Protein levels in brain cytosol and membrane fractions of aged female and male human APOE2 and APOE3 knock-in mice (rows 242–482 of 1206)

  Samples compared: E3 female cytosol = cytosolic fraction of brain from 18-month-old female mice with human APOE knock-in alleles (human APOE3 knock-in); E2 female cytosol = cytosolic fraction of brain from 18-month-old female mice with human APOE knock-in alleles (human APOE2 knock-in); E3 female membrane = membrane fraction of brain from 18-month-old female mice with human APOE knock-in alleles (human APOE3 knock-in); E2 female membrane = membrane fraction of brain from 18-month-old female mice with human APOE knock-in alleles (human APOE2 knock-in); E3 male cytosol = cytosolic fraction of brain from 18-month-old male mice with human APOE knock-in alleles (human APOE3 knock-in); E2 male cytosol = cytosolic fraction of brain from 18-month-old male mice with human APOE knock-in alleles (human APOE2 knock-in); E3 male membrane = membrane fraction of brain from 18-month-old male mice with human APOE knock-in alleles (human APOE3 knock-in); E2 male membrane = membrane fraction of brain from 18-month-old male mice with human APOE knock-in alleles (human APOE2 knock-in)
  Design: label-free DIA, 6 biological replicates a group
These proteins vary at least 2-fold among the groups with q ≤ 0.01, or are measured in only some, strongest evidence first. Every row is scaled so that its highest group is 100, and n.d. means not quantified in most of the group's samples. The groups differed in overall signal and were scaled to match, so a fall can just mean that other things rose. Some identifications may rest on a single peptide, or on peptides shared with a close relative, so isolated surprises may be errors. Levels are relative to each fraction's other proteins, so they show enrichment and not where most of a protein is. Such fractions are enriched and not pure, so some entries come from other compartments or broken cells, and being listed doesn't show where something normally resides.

Gene name,Accession,Name,E3 female cytosol,E2 female cytosol,E3 female membrane,E2 female membrane,E3 male cytosol,E2 male cytosol,E3 male membrane,E2 male membrane
Usp14,Q9JMA1,Ubiquitin carboxyl-terminal hydrolase 14,100,92,23,24,83,82,23,21
Phyhipl,Q8BGT8,Phytanoyl-CoA hydroxylase-interacting protein-like,100,94,23,22,56,58,15,14
Tufm,Q8BFR5,"Elongation factor Tu, mitochondrial",34,33,100,100,24,24,73,75
Fdps,Q920E5,Farnesyl pyrophosphate synthase,93,88,21,19,100,83,21,20
Acyp1,P56376,Acylphosphatase-1,100,96,9,10,30,27,10,11
Cd47,Q61735,Leukocyte surface antigen CD47,11,11,89,87,25,35,100,99
Crmp1,P97427,Dihydropyrimidinase-related protein 1,100,95,25,23,82,87,23,21
Tardbp,Q921F2,TAR DNA-binding protein 43,24,25,75,77,20,17,89,100
Slc24a2,Q8BUN9,Sodium/potassium/calcium exchanger 2,17,16,79,80,9,8,96,100
Nono,Q99K48,Non-POU domain-containing octamer-binding protein,22,20,97,100,21,20,78,82
Nap1l4,Q78ZA7,Nucleosome assembly protein 1-like 4,100,97,36,37,52,55,18,18
Lgi1,Q9JIA1,Leucine-rich glioma-inactivated protein 1,10,14,94,100,23,29,88,91
Ablim2,Q8BL65,Actin-binding LIM protein 2,6,7,56,59,15,14,100,94
Esyt1,Q3U7R1,Extended synaptotagmin-1,19,17,97,100,26,31,87,93
Pfkl,P12382,"ATP-dependent 6-phosphofructokinase, liver type",100,93,27,25,86,85,26,24
Camk2a,P11798,Calcium/calmodulin-dependent protein kinase type II subunit alpha,15,17,93,100,20,26,74,73
Gstm1,P10649,Glutathione S-transferase Mu 1,100,87,19,18,79,63,15,14
Fkbp4,P30416,Peptidyl-prolyl cis-trans isomerase FKBP4,100,99,29,27,86,87,14,12
Kgd4,Q9CQX8,Alpha-ketoglutarate dehydrogenase component 4,30,33,97,100,15,15,31,31
Fis1,Q9CQ92,Mitochondrial fission 1 protein,19,19,88,100,18,13,89,94
Fah,P35505,Fumarylacetoacetase,100,91,30,31,61,62,20,19
Cmpk1,Q9DBP5,UMP-CMP kinase,92,89,19,18,100,98,20,19
Ptprd,Q64487,Receptor-type tyrosine-protein phosphatase delta,16,16,100,99,18,18,55,56
Ckb,Q04447,Creatine kinase B-type,95,90,22,20,100,99,21,20
Gja1,P23242,Gap junction alpha-1 protein,6,8,70,71,28,37,94,100
G6pdx,Q00612,Glucose-6-phosphate 1-dehydrogenase X,100,86,21,20,78,74,17,17
Dlst,Q9D2G2,"Dihydrolipoyllysine-residue succinyltransferase component of 2-oxoglutarate dehydrogenase complex, mitochondrial",30,31,93,100,22,23,95,100
Hbb-b1,P02088,Hemoglobin subunit beta-1,88,100,13,14,88,85,12,10
Baiap2,Q8BKX1,BAR/IMD domain-containing adapter protein 2,15,15,89,95,24,23,99,100
Sars1,P26638,"Serine--tRNA ligase, cytoplasmic",100,96,26,26,99,99,29,27
Vat1l,Q80TB8,Synaptic vesicle membrane protein VAT-1 homolog-like,100,94,12,11,81,82,17,18
Fnta,Q61239,Protein farnesyltransferase/geranylgeranyltransferase type-1 subunit alpha,85,73,15,15,100,82,15,12
Psmd7,P26516,26S proteasome non-ATPase regulatory subunit 7,62,59,17,16,91,100,30,29
Ldha,P06151,L-lactate dehydrogenase A chain,94,91,23,20,100,96,20,20
Psma1,Q9R1P4,Proteasome subunit alpha type-1,100,99,26,27,89,84,25,24
Pls3,Q99K51,Plastin-3,100,92,25,24,100,96,20,20
Gabrg2,P22723,Gamma-aminobutyric acid receptor subunit gamma-2,4,7,100,94,33,37,94,99
Ppp5c,Q60676,Serine/threonine-protein phosphatase 5,59,54,12,14,100,94,12,11
Btbd17,Q9DB72,BTB/POZ domain-containing protein 17,17,17,64,67,24,26,100,93
Prps1,Q9D7G0,Ribose-phosphate pyrophosphokinase 1,100,93,34,35,65,63,22,20
Ssbp1,Q9CYR0,"Single-stranded DNA-binding protein, mitochondrial",16,16,54,55,29,24,87,100
Usp24,B1AY13,Ubiquitin carboxyl-terminal hydrolase 24,59,53,11,13,100,90,15,16
Psmb5,O55234,Proteasome subunit beta type-5,100,96,25,24,90,96,23,25
Adgrl3,Q80TS3,Adhesion G protein-coupled receptor L3,11,13,56,62,42,45,94,100
Nme2,Q01768,Nucleoside diphosphate kinase B,100,95,20,20,75,75,16,14
Cand1,Q6ZQ38,Cullin-associated NEDD8-dissociated protein 1,65,63,24,22,100,97,21,22
Ywhag,P61982,14-3-3 protein gamma,100,90,31,26,14,13,62,48
Mapre3,Q6PER3,Microtubule-associated protein RP/EB family member 3,96,91,23,22,100,84,58,54
Psmc5,P62196,26S proteasome regulatory subunit 8,100,94,29,27,97,94,29,28
Cfl1,P18760,Cofilin-1,98,82,22,21,98,100,39,39
Psmb1,O09061,Proteasome subunit beta type-1,100,94,25,24,71,78,21,22
Crk,Q64010,Adapter molecule crk,100,89,24,22,89,86,23,23
Prune1,Q8BIW1,Exopolyphosphatase PRUNE1,100,95,27,27,52,55,18,18
Cyb5b,Q9CQX2,Cytochrome b5 type B,25,25,96,100,21,17,80,83
Cap2,Q9CYT6,Adenylyl cyclase-associated protein 2,61,63,31,31,100,92,23,21
Plec,Q9QXS1,Plectin,14,14,95,100,18,17,70,70
Pde1b,Q01065,"Dual specificity calcium/calmodulin-dependent 3',5'-cyclic nucleotide phosphodiesterase 1B",100,95,26,26,91,93,24,22
Hnrnpul2,Q00PI9,Heterogeneous nuclear ribonucleoprotein U-like protein 2,25,27,98,99,24,21,99,100
Pfkm,P47857,"ATP-dependent 6-phosphofructokinase, muscle type",100,95,21,18,86,89,25,25
Map2k1,P31938,Dual specificity mitogen-activated protein kinase kinase 1,96,94,20,18,100,97,39,38
Nipsnap1,O55125,Protein NipSnap homolog 1,27,30,100,92,22,20,90,96
Psma6,Q9QUM9,Proteasome subunit alpha type-6,100,98,22,20,68,74,19,20
Actr3b,Q641P0,Actin-related protein 3B,100,100,27,26,92,98,27,26
Psma3,O70435,Proteasome subunit alpha type-3,100,96,23,21,80,82,24,25
Dynll2,Q9D0M5,"Dynein light chain 2, cytoplasmic",41,43,96,100,14,12,52,33
Igsf8,Q8R366,Immunoglobulin superfamily member 8,13,15,95,100,15,20,62,61
Aldh9a1,Q9JLJ2,4-trimethylaminobutyraldehyde dehydrogenase,100,96,32,31,84,90,25,26
Gapdh,P16858,Glyceraldehyde-3-phosphate dehydrogenase,100,87,20,20,94,92,22,21
Myef2,Q8C854,Myelin expression factor 2,22,21,94,100,21,20,90,94
Ubqln1,Q8R317,Ubiquilin-1,100,95,31,29,92,91,27,25
Eif5a,P63242,Eukaryotic translation initiation factor 5A-1,100,95,21,19,45,47,23,21
Ly6h,Q9WUC3,Lymphocyte antigen 6H,6,7,31,31,17,20,100,80
Ttyh3,Q6P5F7,Protein tweety homolog 3,15,14,92,100,42,41,92,99
Rap1gds1,E9Q912,Rap1 GTPase-GDP dissociation stimulator 1,100,90,42,41,82,76,21,19
Sccpdh,Q8R127,Saccharopine dehydrogenase-like oxidoreductase,18,19,94,100,24,24,84,84
Ola1,Q9CZ30,Obg-like ATPase 1,100,97,23,21,74,83,20,20
Hnrnpa1,P49312,Heterogeneous nuclear ribonucleoprotein A1,31,32,91,100,18,16,80,83
Ppid,Q9CR16,Peptidyl-prolyl cis-trans isomerase D,100,97,33,33,61,67,24,24
Eef2,P58252,Elongation factor 2,100,94,27,26,95,96,31,30
Sec31a,Q3UPL0,Protein transport protein Sec31A,67,62,22,22,100,91,18,20
Shank1,D3YZU1,SH3 and multiple ankyrin repeat domains protein 1,3,4,96,100,33,38,82,82
Hspa1l,P16627,Heat shock 70 kDa protein 1-like,52,55,78,90,9,8,91,100
Dpp10,Q6NXK7,Inactive dipeptidyl peptidase 10,8,11,53,52,100,99,59,61
Dpysl5,Q9EQF6,Dihydropyrimidinase-related protein 5,100,93,23,21,99,93,31,31
Psma7,Q9Z2U0,Proteasome subunit alpha type-7,100,98,35,33,89,87,31,29
Hsph1,Q61699,Heat shock protein 105 kDa,100,99,42,39,100,99,28,28
Pea15,Q62048,Astrocytic phosphoprotein PEA-15,95,100,23,22,53,46,18,16
Pdha1,P35486,"Pyruvate dehydrogenase E1 component subunit alpha, somatic form, mitochondrial",27,28,99,98,26,27,98,100
Fyn,P39688,Tyrosine-protein kinase Fyn,6,8,95,95,24,27,99,100
Add3,Q9QYB5,Gamma-adducin,25,26,89,89,22,23,100,100
Ddx17,Q501J6,Probable ATP-dependent RNA helicase DDX17,27,26,97,100,10,9,31,33
Fabp3,P11404,"Fatty acid-binding protein, heart",85,82,12,11,100,92,11,11
Wdfy3,Q6VNB8,WD repeat and FYVE domain-containing protein 3,93,89,100,97,70,74,15,15
Ctsb,P10605,Cathepsin B,100,96,24,28,95,85,37,32
Atp12a,Q9Z1W8,Potassium-transporting ATPase alpha chain 2,21,27,100,98,5,8,51,50
Cul5,Q9D5V5,Cullin-5,84,85,25,26,100,100,29,28
Sptan1,P16546,"Spectrin alpha chain, non-erythrocytic 1",25,29,97,100,22,21,96,99
Uggt1,Q6P5E4,UDP-glucose:glycoprotein glucosyltransferase 1,12,12,58,59,100,92,77,79
Hspa4,Q61316,Heat shock 70 kDa protein 4,89,81,32,31,97,100,30,28
Dnpep,Q9Z2W0,Aspartyl aminopeptidase,100,95,29,27,95,97,31,29
Anks1b,Q8BIZ1,Ankyrin repeat and sterile alpha motif domain-containing protein 1B,17,18,78,91,27,27,94,100
Srr,Q9QZX7,Serine racemase,100,90,27,28,87,88,26,22
Ptpn23,Q6PB44,Tyrosine-protein phosphatase non-receptor type 23,64,59,42,35,100,93,14,15
Pafah1b1,P63005,Platelet-activating factor acetylhydrolase IB subunit beta,76,70,27,27,100,99,30,30
Atp1a1,Q8VDN2,Sodium/potassium-transporting ATPase subunit alpha-1,14,19,100,97,24,33,78,76
Cotl1,Q9CQI6,Coactosin-like protein,86,71,20,18,100,90,20,18
Lxn,P70202,Latexin,70,63,19,18,100,94,35,32
Add2,Q9QYB8,Beta-adducin,20,23,94,100,22,24,89,89
Kpna3,O35344,Importin subunit alpha-4,97,91,9,10,97,100,67,66
Snx12,O70493,Sorting nexin-12,97,100,38,40,66,57,22,20
Rala,P63321,Ras-related protein Ral-A,26,27,81,85,30,33,92,100
Slc2a3,P32037,"Solute carrier family 2, facilitated glucose transporter member 3",10,14,98,100,31,39,74,75
Gnai1,B2RSH2,Guanine nucleotide-binding protein G(i) subunit alpha-1,13,19,96,100,24,30,78,80
Ppp3cb,P48453,Serine/threonine-protein phosphatase 2B catalytic subunit beta isoform,38,37,16,16,94,100,19,17
Pgam1,Q9DBJ1,Phosphoglycerate mutase 1,100,97,13,13,74,74,11,10
Itpr1,P11881,"Inositol 1,4,5-trisphosphate-gated calcium channel ITPR1",26,29,96,100,30,32,99,99
Ptpa,P58389,Serine/threonine-protein phosphatase 2A activator,100,96,27,22,84,78,28,25
Mtpn,P62774,Myotrophin,95,87,22,17,100,86,16,14
Diras2,Q5PR73,GTP-binding protein Di-Ras2,100,94,35,33,53,52,26,26
Mapk3,Q63844,Mitogen-activated protein kinase 3,100,96,35,37,81,85,28,28
Cul3,Q9JLV5,Cullin-3,100,98,28,27,93,100,38,39
Eif5,P59325,Eukaryotic translation initiation factor 5,100,97,31,31,72,70,32,33
Nefh,P19246,Neurofilament heavy polypeptide,21,16,81,83,15,14,94,100
Gart,Q64737,Trifunctional purine biosynthetic protein adenosine-3,90,85,18,19,94,100,24,24
Gps1,Q99LD4,COP9 signalosome complex subunit 1,100,93,28,27,55,49,25,16
Anp32a,O35381,Acidic leucine-rich nuclear phosphoprotein 32 family member A,100,97,29,21,100,87,35,34
Scn2a,B1AWN6,Sodium channel protein type 2 subunit alpha,11,16,100,98,41,46,96,96
Snx2,Q9CWK8,Sorting nexin-2,100,99,34,35,96,98,19,18
Aldoa,P05064,Fructose-bisphosphate aldolase A,95,87,24,23,100,98,23,22
Glul,P15105,Glutamine synthetase,86,76,29,28,100,98,32,31
Vamp2,P63044,Vesicle-associated membrane protein 2,20,27,97,100,17,18,57,50
Jup,Q02257,Junction plakoglobin,14,15,90,100,15,17,65,69
Ppp1r7,Q3UM45,Protein phosphatase 1 regulatory subunit 7,100,97,24,24,82,65,24,21
Cadm2,Q8BLQ9,Cell adhesion molecule 2,14,18,100,99,24,34,91,90
Stx1b,P61264,Syntaxin-1B,15,21,100,100,21,26,84,81
Omg,Q63912,Oligodendrocyte-myelin glycoprotein,24,25,98,100,34,35,77,75
Ass1,P16460,Argininosuccinate synthase,98,100,21,19,83,87,20,18
Pvalb,P32848,Parvalbumin alpha,100,90,18,19,81,75,16,15
Gng3,P63216,Guanine nucleotide-binding protein G(I)/G(S)/G(O) subunit gamma-3,14,17,88,100,8,11,45,43
Ywhae,P62259,14-3-3 protein epsilon,99,86,72,66,100,76,19,14
Klc1,O88447,Kinesin light chain 1,77,73,29,28,100,100,34,37
Bcl2l13,P59017,Bcl-2-like protein 13,22,21,57,55,30,33,97,100
Psmb2,Q9R1P3,Proteasome subunit beta type-2,100,98,24,24,89,72,25,23
Dlg4,Q62108,Disks large homolog 4,16,17,92,100,16,16,90,94
Gnao1,P18872,Guanine nucleotide-binding protein G(o) subunit alpha,17,23,95,99,23,29,100,99
Bcat1,P24288,"Branched-chain-amino-acid aminotransferase, cytosolic",100,91,27,27,84,86,41,45
Vcp,Q01853,Transitional endoplasmic reticulum ATPase,100,92,40,38,67,72,27,26
Stip1,Q60864,Stress-induced-phosphoprotein 1,100,97,35,33,86,88,31,31
Eif3i,Q9QZD9,Eukaryotic translation initiation factor 3 subunit I,61,55,27,26,100,98,36,34
C1qbp,O35658,"Complement component 1 Q subcomponent-binding protein, mitochondrial",26,25,99,100,25,24,92,92
Otub1,Q7TQI3,Ubiquitin thioesterase OTUB1,100,85,18,16,85,64,15,15
Smap1,Q91VZ6,Stromal membrane-associated protein 1,100,96,40,39,80,76,27,29
Dlgap4,B1AZP2,Disks large-associated protein 4,25,24,96,100,22,22,77,78
Pfn2,Q9JJV2,Profilin-2,100,86,20,18,60,55,20,17
Slc1a3,P56564,Excitatory amino acid transporter 1,13,19,97,91,34,39,99,100
Trio,Q0KL02,Triple functional domain protein,7,7,100,98,5,4,37,37
Ube2n,P61089,Ubiquitin-conjugating enzyme E2 N,95,82,39,36,100,97,25,21
Ran,P62827,GTP-binding nuclear protein Ran,73,67,24,23,94,100,37,37
Agpat1,O35083,1-acyl-sn-glycerol-3-phosphate acyltransferase alpha,12,13,16,16,54,56,82,100
Acot2,Q9QYR9,"Acyl-coenzyme A thioesterase 2, mitochondrial",89,88,37,37,92,100,26,25
Cap1,P40124,Adenylyl cyclase-associated protein 1,67,61,22,22,98,100,35,35
Hcn2,O88703,Potassium/sodium hyperpolarization-activated cyclic nucleotide-gated channel 2,6,7,95,100,18,20,88,89
Pak1,O88643,Serine/threonine-protein kinase PAK 1,100,89,16,15,69,73,16,15
Gna13,P27601,Guanine nucleotide-binding protein subunit alpha-13,13,17,68,63,31,38,100,99
Src,P05480,Proto-oncogene tyrosine-protein kinase Src,15,19,78,79,37,39,97,100
Gnaq,P21279,Guanine nucleotide-binding protein G(q) subunit alpha,17,21,95,100,29,33,93,91
Fgf1,P61148,Fibroblast growth factor 1,99,100,92,98,85,91,18,21
Usp5,P56399,Ubiquitin carboxyl-terminal hydrolase 5,100,95,29,27,71,74,26,28
Cadm3,Q99N28,Cell adhesion molecule 3,8,10,39,41,27,34,100,100
Wasl,Q91YD9,Actin nucleation-promoting factor WASL,57,55,21,22,94,100,37,38
Atp1b1,P14094,Sodium/potassium-transporting ATPase subunit beta-1,11,14,88,100,22,34,95,96
Glod4,Q9CPV4,Glyoxalase domain-containing protein 4,100,95,27,26,77,80,27,28
Tst,P52196,Thiosulfate sulfurtransferase,97,100,26,25,84,82,34,31
Gdap1l1,Q8VE33,Ganglioside-induced differentiation-associated protein 1-like 1,39,35,95,100,28,24,87,83
Slc12a5,Q91V14,Solute carrier family 12 member 5,17,20,100,99,30,34,81,81
Ncl,P09405,Nucleolin,36,37,16,16,97,100,20,20
Naga,Q9QWR8,Alpha-N-acetylgalactosaminidase,100,99,24,24,58,56,15,16
Hadhb,Q99JY0,"Trifunctional enzyme subunit beta, mitochondrial",23,23,100,95,17,18,95,98
Hsp90ab1,P11499,Heat shock protein HSP 90-beta,100,82,29,28,96,98,25,26
Ppp1r9b,Q6R891,Neurabin-2,27,31,97,100,24,23,64,67
Pi4ka,E9Q3L2,Phosphatidylinositol 4-kinase alpha,11,14,50,51,16,17,100,97
Cops3,O88543,COP9 signalosome complex subunit 3,100,89,29,28,95,85,29,29
Cops8,Q8VBV7,COP9 signalosome complex subunit 8,100,96,19,16,55,53,18,18
Bsn,O88737,Protein bassoon,24,27,97,100,25,27,61,60
Cnksr2,Q80YA9,Connector enhancer of kinase suppressor of ras 2,8,9,100,98,12,14,60,59
Srcin1,Q9QWI6,SRC kinase signaling inhibitor 1,16,20,94,100,16,16,84,87
Tpt1,P63028,Translationally-controlled tumor protein,100,96,27,27,93,93,30,30
Mthfd1,Q922D8,"C-1-tetrahydrofolate synthase, cytoplasmic",100,95,44,46,78,84,25,25
Hnrnph1,O35737,Heterogeneous nuclear ribonucleoprotein H,19,18,67,71,68,64,99,100
Gnai2,P08752,Guanine nucleotide-binding protein G(i) subunit alpha-2,14,19,86,87,27,31,95,100
Prrc2a,Q7TSC1,Protein PRRC2A,93,100,48,45,62,70,16,13
Ipo9,Q91YE6,Importin-9,75,71,27,26,99,100,29,32
Phkb,Q7TSH2,Phosphorylase b kinase regulatory subunit beta,100,92,23,19,99,99,23,20
Dpp6,Q9Z218,A-type potassium channel modulatory protein DPP6,15,19,94,100,33,41,92,93
Arrb1,Q8BWG8,Beta-arrestin-1,100,91,22,22,78,73,20,18
Aqp4,P55088,Aquaporin-4,11,15,82,84,33,36,100,93
Ntm,Q99PJ0,Neurotrimin,13,18,71,68,26,36,100,96
Gdi2,Q61598,Rab GDP dissociation inhibitor beta,100,97,27,25,68,64,19,18
Ddah1,Q9CWS0,"N(G),N(G)-dimethylarginine dimethylaminohydrolase 1",97,83,33,32,100,95,26,25
Kcnab2,P62482,Voltage-gated potassium channel subunit beta-2,24,25,89,97,28,32,93,100
Cops2,P61202,COP9 signalosome complex subunit 2,100,98,31,30,89,90,30,30
Fech,P22315,"Ferrochelatase, mitochondrial",18,19,56,55,92,100,56,55
Flot1,O08917,Flotillin-1,10,18,94,98,22,23,95,100
Gnaz,O70443,Guanine nucleotide-binding protein G(z) subunit alpha,13,19,89,100,24,30,85,85
Elavl1,P70372,ELAV-like protein 1,26,26,94,100,23,22,66,68
Rhog,P84096,Rho-related GTP-binding protein RhoG,18,18,88,88,52,53,97,100
Psat1,Q99K85,Phosphoserine aminotransferase,100,95,29,29,74,72,22,21
Ppp1r1b,Q60829,Protein phosphatase 1 regulatory subunit 1B,100,92,21,19,94,60,24,18
Ahsa1,Q8BK64,Activator of 90 kDa heat shock protein ATPase homolog 1,100,87,34,32,64,64,18,20
Ckmt1,P30275,"Creatine kinase U-type, mitochondrial",26,24,77,83,38,36,100,100
Ap1m1,P35585,AP-1 complex subunit mu-1,67,66,27,28,95,100,34,32
Coro7,Q9D2V7,Coronin-7,100,91,32,28,79,86,26,25
Rap2b,P61226,Ras-related protein Rap-2b,13,21,97,100,41,57,90,97
Sptbn1,Q62261,"Spectrin beta chain, non-erythrocytic 1",21,24,98,100,20,19,83,86
Pcbp1,P60335,Poly(rC)-binding protein 1,97,94,40,39,100,99,38,39
Atp6v0c,P63082,V-type proton ATPase 16 kDa proteolipid subunit c,23,23,62,57,48,55,100,98
Psmb3,Q9R1P1,Proteasome subunit beta type-3,64,62,22,24,97,100,31,26
Ubqln2,Q9QZM0,Ubiquilin-2,88,88,29,28,100,99,32,32
Farp1,F8VPU2,"FERM, ARHGEF and pleckstrin domain-containing protein 1",37,37,100,98,32,36,51,54
Cntn1,P12960,Contactin-1,37,40,91,100,28,31,67,69
Eef1g,Q9D8N0,Elongation factor 1-gamma,98,97,39,44,95,100,35,37
Gpd1,P13707,"Glycerol-3-phosphate dehydrogenase [NAD(+)], cytoplasmic",73,70,20,19,88,100,31,31
Uba2,Q9Z1F9,SUMO-activating enzyme subunit 2,98,100,29,30,72,75,10,10
Psmd13,Q9WVJ2,26S proteasome non-ATPase regulatory subunit 13,77,77,73,71,100,95,23,24
Slc27a1,Q60714,Long-chain fatty acid transport protein 1,25,26,100,94,44,41,58,57
Psma5,Q9Z2U1,Proteasome subunit alpha type-5,83,80,29,28,100,100,29,27
Syt2,P46097,Synaptotagmin-2,24,27,100,96,32,35,78,80
Napb,P28663,Beta-soluble NSF attachment protein,13,16,26,27,30,37,100,86
Gabra1,P62812,Gamma-aminobutyric acid receptor subunit alpha-1,9,12,97,100,24,28,88,91
Mark3,Q03141,MAP/microtubule affinity-regulating kinase 3,20,19,57,56,49,43,100,97
Pcmt1,P23506,Protein-L-isoaspartate(D-aspartate) O-methyltransferase,100,100,37,38,85,81,26,23
Qdpr,Q8BVI4,Dihydropteridine reductase,95,89,32,32,100,100,32,33
Ube2l3,P68037,Ubiquitin-conjugating enzyme E2 L3,61,51,24,22,100,97,17,15
Cadps,Q80TJ1,Calcium-dependent secretion activator 1,98,97,40,38,100,98,34,34
Prkcg,P63318,Protein kinase C gamma type,21,23,100,100,43,48,71,73
Dync1li2,Q6PDL0,Cytoplasmic dynein 1 light intermediate chain 2,49,44,26,27,35,32,98,100
Srsf3,P84104,Serine/arginine-rich splicing factor 3,24,27,96,100,26,28,95,93
Cd200,O54901,OX-2 membrane glycoprotein,12,18,78,74,30,43,92,100
Carmil2,Q3V3V9,"Capping protein, Arp2/3 and myosin-I linker protein 2",100,96,24,22,22,21,15,14
Hepacam,Q640R3,Hepatic and glial cell adhesion molecule,13,17,91,97,24,30,99,100
Psmd1,Q3TXS7,26S proteasome non-ATPase regulatory subunit 1,78,77,29,28,100,97,25,26